## Rhesus macaque amniotic fluid proteome at gestation days 85, 110 and 135

Amniotic fluid was sampled repeatedly by ultrasound-guided amniocentesis from the same pregnant rhesus macaques at gestation days 85, 110 and 135, which correspond roughly to human weeks 20, 26 and 33. Because the same pregnancies were followed over time, differences between time points are not confounded by differences between individuals. Albumin was depleted before digestion, and peptides were quantified with isobaric tags.

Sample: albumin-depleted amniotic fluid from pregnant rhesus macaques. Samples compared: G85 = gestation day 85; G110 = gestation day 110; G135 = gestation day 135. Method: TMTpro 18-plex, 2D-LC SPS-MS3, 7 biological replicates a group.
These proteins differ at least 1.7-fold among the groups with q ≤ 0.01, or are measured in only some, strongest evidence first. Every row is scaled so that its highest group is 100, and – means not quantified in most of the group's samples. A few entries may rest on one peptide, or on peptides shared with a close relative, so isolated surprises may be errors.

Gene name,Description,G85,G110,G135
MUCL1,Uncharacterized protein,4,13,100
SCGB2A1,Secretoglobin family 2A member 1,2,19,100
LOC722305,Ovostatin homolog 2-like,11,61,100
F5,Coagulation factor V,100,21,17
LAMA2,Laminin subunit alpha 2,100,15,16
LAMC1,Laminin subunit gamma-1,100,13,14
LOC722294,Uncharacterized protein,100,22,12
DCN,Decorin,100,15,13
MUC13,"Mucin 13, cell surface associated",100,8,9
SFTPD,Pulmonary surfactant-associated protein D,14,36,100
C1R,Complement subcomponent C1r,100,19,19
BPIFB1,BPI fold containing family B member 1,11,81,100
LPO,Lactoperoxidase,13,68,100
BPIFB2,BPI fold containing family B member 2,14,62,100
LAMB1,Laminin subunit beta 1,100,19,19
LCN2,Lipocalin 2,11,35,100
AFP,Alpha fetoprotein,100,15,12
PZP,PZP alpha-2-macroglobulin like,100,27,16
MASP1,MBL associated serine protease 1,100,30,22
COL3A1,Collagen alpha-1(III) chain preproprotein,100,26,22
KLK3,Prostate-specific antigen,16,44,100
ADA,Adenosine deaminase,15,68,100
C1S,Complement C1s,100,23,27
COL1A1,Collagen alpha-1(I) chain preproprotein,100,40,22
PI15,Peptidase inhibitor 15,16,83,100
KLK6,Kallikrein related peptidase 6,18,100,19
CA6,Carbonic anhydrase,16,43,100
CAST,Calpastatin,20,100,60
C4H6orf58,Chromosome 4 C6orf58 homolog,14,33,100
COL5A1,Collagen type V alpha 1 chain,100,39,27
LAMB2,Laminin subunit beta-2,100,25,22
LAMC3,Laminin subunit gamma 3,100,29,24
C1QB,Complement C1q B chain,100,23,32
COL1A2,Collagen type I alpha 2 chain,100,33,26
BPIFA4,BPI1 domain-containing protein,11,78,100
GBP6,Guanylate binding protein family member 6,24,62,100
BGN,Biglycan,100,27,26
S100A8,Protein S100,25,100,85
ADAM10,Disintegrin and metalloproteinase domain-containing protein 10,20,68,100
CSTB,Cystatin B,25,70,100
ARG1,Arginase,23,74,100
CDHR2,Cadherin related family member 2,100,19,21
THBS3,Thrombospondin 3,100,29,25
PI16,Peptidase inhibitor 16,100,38,25
C1QC,Complement C1q C chain,100,25,29
SVEP1,"Sushi, von Willebrand factor type A, EGF and pentraxin domain containing 1",100,25,25
SERPINA12,Serpin family A member 12,21,100,59
LUM,Lumican,100,44,31
CHI3L1,Chitinase-3-like protein 1,23,56,100
CCN3,Cellular communication network factor 3,100,40,26
CTSB,Cathepsin B,28,54,100
PI3,Peptidase inhibitor 3,19,100,35
LCN15,Lipocalin 15,27,83,100
LYZ,Lysozyme C,25,58,100
LTF,Lactotransferrin,19,37,100
COL8A1,Collagen type VIII alpha 1 chain,19,62,100
FBLN2,Fibulin 2,100,37,30
PODN,Podocan,18,56,100
SULF2,Extracellular sulfatase,24,45,100
ACE2,Angiotensin-converting enzyme,100,17,20
FBLN1,Fibulin-1,100,38,34
STC1,Stanniocalcin 1,100,63,31
SERPINB5,Serpin B5,33,83,100
OMD,Osteomodulin,21,55,100
IVL,Involucrin,27,100,29
TPPP3,Tubulin polymerization-promoting protein family member 3,32,100,89
COL6A1,Collagen alpha-1(VI) chain,100,51,37
SOD1,Superoxide dismutase [Cu-Zn],39,68,100
CLTB,Clathrin light chain,31,100,55
S100A4,Protein S100,33,86,100
COL5A2,Collagen type V alpha 2 chain,100,47,40
SPP1,Osteopontin isoform a,28,85,100
TFF2,Trefoil factor 2,100,18,17
CD163,CD163 molecule,100,51,42
SPINK5,Serine peptidase inhibitor Kazal type 5,34,100,35
PM20D1,Peptidase M20 domain containing 1,22,80,100
NFASC,Neurofascin,30,54,100
MRC1,Mannose receptor C-type 1,100,41,40
SCGB1A1,Uteroglobin,28,50,100
VNN1,Vanin 1,100,35,41
CPXM2,"Carboxypeptidase X, M14 family member 2",25,63,100
TGFBI,Transforming growth factor beta induced,100,53,43
CD63,Tetraspanin,100,43,38
SERPINB7,Serpin family B member 7,36,100,61
LOC106994543,SERPIN domain-containing protein,29,100,49
CTHRC1,Collagen triple helix repeat containing 1,100,59,38
GSTA3,Glutathione S-transferase,30,78,100
PLOD2,"Procollagen-lysine,2-oxoglutarate 5-dioxygenase 2",100,37,38
HLA-E,"Major histocompatibility complex, class I, E",28,50,100
HSPB1,Heat shock protein beta-1,39,100,90
S100P,S100 calcium binding protein P,34,100,40
HNRNPK,Heterogeneous nuclear ribonucleoprotein K,38,91,100
CFP,Complement factor properdin,100,53,44
GDF15,Growth differentiation factor 15,34,55,100
MEP1A,Meprin A subunit alpha,100,37,34
SELENBP1,Selenium-binding protein 1,39,69,100
APOB,Apolipoprotein B,100,29,36
MRC2,Mannose receptor C type 2,100,52,42
LYVE1,Lymphatic vessel endothelial hyaluronan receptor 1,100,64,46
CEL,Carboxyl ester lipase,100,27,24
IL1R1,Interleukin 1 receptor type 1,32,58,100
ADAMTSL3,ADAMTS like 3,100,41,37
PRL,Prolactin,38,56,100
SDCBP,Syndecan binding protein,100,53,47
NRP2,Neuropilin,100,54,46
ST13,Hsc70-interacting protein,36,100,66
LAMB3,Laminin subunit beta 3,100,45,36
AMBP,Protein AMBP,100,44,35
S100A9,Protein S100,42,100,94
GALNT1,Polypeptide N-acetylgalactosaminyltransferase,31,52,100
LOC114669732,Chorionic somatommamotropin hormone 4,38,60,100
SERPINB1,Serpin family B member 1,41,79,100
SSC5D,Scavenger receptor cysteine rich family member with 5 domains,100,42,40
PPL,Periplakin,39,100,55
ACP3,Acid phosphatase 3,31,53,100
FGL2,Fibrinogen like 2,100,45,39
TPM2,Tropomyosin 2,32,100,83
A0A1D5QE93,VWFD domain-containing protein,100,29,35
CD36,Platelet glycoprotein 4,100,37,34
IL1RN,Interleukin-1,50,100,84
COL4A1,Collagen type IV alpha 1 chain,100,39,51
SFN,14-3-3 protein sigma,44,100,63
WFDC2,WAP four-disulfide core domain 2,36,49,100
SPON1,Spondin-1,100,61,37
COLEC10,Collectin subfamily member 10,100,50,40
SPINK7,Serine peptidase inhibitor Kazal type 7,35,100,26
PLTP,Phospholipid transfer protein,100,59,46
CDH3,Cadherin 3,100,55,41
FABP5,Fatty acid binding protein 5,45,90,100
VCAN,Versican,100,52,50
PRDX1,Peroxiredoxin-1,48,100,84
SCEL,Sciellin,40,100,76
EXTL2,Exostosin like glycosyltransferase 2,100,57,50
IDE,Insulin degrading enzyme,40,100,62
PLS3,Plastin 3,46,100,60
RPLP2,60S acidic ribosomal protein P2,44,100,82
TPD52,Tumor protein D52,46,100,78
MXRA8,Matrix remodeling-associated protein 8,43,71,100
SLPI,Secretory leukocyte peptidase inhibitor,37,58,100
HSP90AA1,Heat shock protein 90 alpha family class A member 1,43,100,51
CRISP3,Cysteine rich secretory protein 3,45,81,100
BPIFB4,BPI fold containing family B member 4,35,81,100
LAMA4,Laminin subunit alpha 4,38,56,100
ENPP2,Ectonucleotide pyrophosphatase/phosphodiesterase 2,100,54,48
WNT5B,Protein Wnt,100,69,38
BASP1,Brain abundant membrane attached signal protein 1,46,100,96
LAMC2,Laminin subunit gamma 2,100,45,55
HSPG2,Heparan sulfate proteoglycan 2,100,54,52
CNTN1,Contactin 1,100,40,35
SPARCL1,SPARC-like protein 1,42,100,92
FABP1,"Fatty acid-binding protein, liver",100,37,38
INHA,Inhibin alpha chain,40,63,100
TXN,Thioredoxin,48,74,100
JAM2,Junctional adhesion molecule 2,43,70,100
MANSC1,MANSC domain containing 1,25,43,100
ABI3BP,ABI family member 3 binding protein,100,55,51
ACTN4,Actinin alpha 4,60,100,51
ITGB1,Integrin beta,100,54,58
AHNAK,AHNAK nucleoprotein,44,100,50
LOC115945175,Histone H4,44,100,52
TGOLN2,Trans-golgi network protein 2,45,73,100
FBN1,Fibrillin-1,100,56,53
MARCKS,Myristoylated alanine rich protein kinase C substrate,44,100,87
MME,Neprilysin,100,52,48
HDGF,Heparin binding growth factor,51,100,87
F7GMK5,Ig-like domain-containing protein,100,46,60
SELENOF,Selenoprotein F,43,82,100
PTK7,Protein tyrosine kinase 7 (inactive),100,54,57
INHBA,Inhibin beta A chain,49,73,100
HPX,Hemopexin,45,100,98
TNC,Tenascin C,100,53,53
HRG,Histidine rich glycoprotein,100,54,45
A2ML1,Alpha-2-macroglobulin like 1,46,100,84
EFNB2,Ephrin B2,100,56,49
CTSC,Dipeptidyl peptidase 1,50,64,100
PLEC,Plectin,47,100,54
LAMA3,Laminin subunit alpha 3,100,48,45
PIGR,Polymeric immunoglobulin receptor,46,54,100
ADAMTS12,ADAM metallopeptidase with thrombospondin type 1 motif 12,100,54,50
PEBP4,Phosphatidylethanolamine binding protein 4,46,58,100
TP53I3,Tumor protein p53 inducible protein 3,40,77,100
CALD1,Caldesmon 1,48,100,85
LGALS3BP,Galectin 3 binding protein,100,51,59
SPTAN1,"Spectrin alpha chain, brain isoform 2",63,100,46
GGCT,Gamma-glutamylcyclotransferase,48,83,100
SCUBE2,"Signal peptide, CUB domain and EGF like domain containing 2",100,58,34
SI,Sucrase-isomaltase,100,40,37
PEPD,Peptidase D,100,56,55
PRDX5,Peroxiredoxin-5,49,92,100
TGFBR3,Transforming growth factor beta receptor 3,100,72,55
DPP4,Dipeptidyl peptidase 4,100,48,53
F7GIC0,VWFD domain-containing protein,100,46,54
CRNN,Cornulin,51,98,100
FLNC,Filamin C,100,59,48
SERPINE2,Serpin family E member 2,40,66,100
ANGPTL2,Angiopoietin like 2,100,63,50
LIPF,Lipase,33,100,82
DYNLL1,Dynein light chain,51,100,51
CST2,Cystatin domain-containing protein,33,58,100
ITM2B,Integral membrane protein 2,41,68,100
COLEC12,Collectin-12,100,57,53
STC2,Stanniocalcin 2,52,59,100
PGD,"6-phosphogluconate dehydrogenase, decarboxylating",57,100,87
ITIH5,Inter-alpha-trypsin inhibitor heavy chain 5,39,75,100
EXT2,Exostosin glycosyltransferase 2,100,61,56
DSP,Desmoplakin,52,100,97
PEA15,Astrocytic phosphoprotein PEA-15,51,90,100
CHRD,Chordin,50,79,100
NT5E,5'-nucleotidase,100,48,41
FETUB,Fetuin B,100,40,53
NCCRP1,"NCCRP1, F-box associated domain containing",51,100,84
H2BC5,Histone H2B,41,100,51
LOC701715,C-type lectin domain-containing protein,33,100,89
HGFAC,HGF activator,100,54,55
PRDX2,Peroxiredoxin-2 isoform a,54,100,58
F13A1,Coagulation factor XIII A chain,100,53,52
VTN,Vitronectin,100,59,48
TAGLN2,Transgelin,51,85,100
HAPLN1,Hyaluronan and proteoglycan link protein 1,100,51,43
THBS2,Thrombospondin 2,62,54,100
ME1,Malic enzyme,51,100,66
HEXB,Beta-hexosaminidase,49,64,100
FGA,Fibrinogen alpha chain,47,79,100
A0A5F8A6E2,Ig-like domain-containing protein,43,45,100
LY6G6C,Lymphocyte antigen 6 family member G6C,100,98,40
MEGF8,Multiple EGF like domains 8,100,55,59
AHCY,Adenosylhomocysteinase,56,100,64
IST1,IST1 homolog,100,63,51
CST5,Cystatin D,37,55,100
DSG3,Desmoglein 3,57,83,100
TF,Serotransferrin,100,56,62
A0A5F7ZTH7,Tropomyosin alpha-3 chain,48,100,84
PRKCSH,Glucosidase 2 subunit beta,53,95,100
TFPI,Tissue factor pathway inhibitor,51,79,100
VSIG4,V-set and immunoglobulin domain containing 4,100,64,56
TGM2,Protein-glutamine gamma-glutamyltransferase 2 isoform a,47,100,75
MMP2,72 kDa type IV collagenase,100,52,59
MFGE8,Milk fat globule EGF and factor V/VIII domain containing,100,41,41
ANPEP,Aminopeptidase,100,58,55
TXNDC17,Thioredoxin domain-containing protein 17,53,86,100
HNRNPA1,Heterogeneous nuclear ribonucleoprotein A1,57,100,79
APOA1,Apolipoprotein A-I,100,54,44
CPA1,Carboxypeptidase A1,100,47,51
ABHD14B,Abhydrolase domain containing 14B,57,84,100
PDLIM1,PDZ and LIM domain 1,49,100,62
IGFBP6,Insulin like growth factor binding protein 6,50,100,84
SERPINA1,Serpin family A member 1,100,55,62
GLRX,Glutaredoxin,54,83,100
CPE,Carboxypeptidase E,100,48,45
ASAH1,Ceramidase,51,88,100
SDF4,45 kDa calcium-binding protein,53,64,100
PTX3,Pentraxin 3,100,73,44
SERPINA6,Serpin family A member 6,100,59,53
RBMX,Heterogeneous nuclear ribonucleoprotein G isoform 1,53,76,100
TRHDE,Thyrotropin releasing hormone degrading enzyme,100,63,50
MYL6,Myosin light chain 6,48,100,68
IGFBP7,Insulin like growth factor binding protein 7,51,77,100
LMNA,Lamin A/C,56,100,80
F6QQP0,Ig-like domain-containing protein,100,51,62
TIMP2,Metalloproteinase inhibitor 2,53,55,100
EPHA4,Receptor protein-tyrosine kinase,100,63,54
OGN,Mimecan,55,95,100
DPT,Dermatopontin,100,66,46
H1-5,"H1.5 linker histone, cluster member",49,100,77
F7DKI0,Ig-like domain-containing protein,100,52,63
LOC713189,EF-hand domain-containing protein,57,93,100
AFM,Afamin,100,57,50
CD55,CD55 molecule,49,60,100
BMP1,Metalloendopeptidase,69,51,100
XPNPEP2,X-prolyl aminopeptidase 2,100,52,51
MANBA,Beta-mannosidase,100,46,51
SERPINA3,Serpin family A member 3,100,48,57
VCAM1,Vascular cell adhesion molecule 1,46,90,100
SELENOM,Selenoprotein M,51,65,100
MCAM,Melanoma cell adhesion molecule,61,56,100
SERPINA7,Serpin family A member 7,100,70,52
ERO1A,Endoplasmic reticulum oxidoreductase 1 alpha,54,83,100
MIF,Macrophage migration inhibitory factor,57,86,100
F7HL06,Ig-like domain-containing protein,100,57,57
ANGPTL1,Angiopoietin like 1,100,71,55
THY1,Thy-1 membrane glycoprotein,100,81,56
EEF1B2,Elongation factor 1-beta,57,100,90
ACE,Angiotensin-converting enzyme,100,51,53
TBCA,Tubulin-specific chaperone A,54,98,100
FABP3,Fatty acid binding protein 3,56,68,100
AGT,Angiotensinogen,100,58,57
CFD,Complement factor D,55,98,100
LOXL2,Lysyl oxidase homolog,100,56,61
F7HB63,SRCR domain-containing protein,57,69,100
CHIT1,Chitinase,100,50,70
HTRA1,HtrA serine peptidase 1,57,74,100
SEMA7A,Semaphorin 7A,55,69,100
ATP6AP1,ATPase H+ transporting accessory protein 1,57,94,100
APP,Amyloid-beta A4 protein,62,57,100
A1BG,Alpha-1-B glycoprotein,100,56,68
RCN3,Uncharacterized protein,100,71,57

Secretoglobin 2A1, BPIFB1 and BPIFB2, lactoperoxidase, lipocalin-2 and surfactant protein D rise steeply toward day 135, pointing to increasing secretions from the fetal airway and other mucosal surfaces. Extracellular matrix proteins (laminins, decorin, collagens I, III and V), alpha-fetoprotein and the intestinal proteins mucin-13 and liver fatty acid-binding protein are highest at day 85 and are much lower by day 110.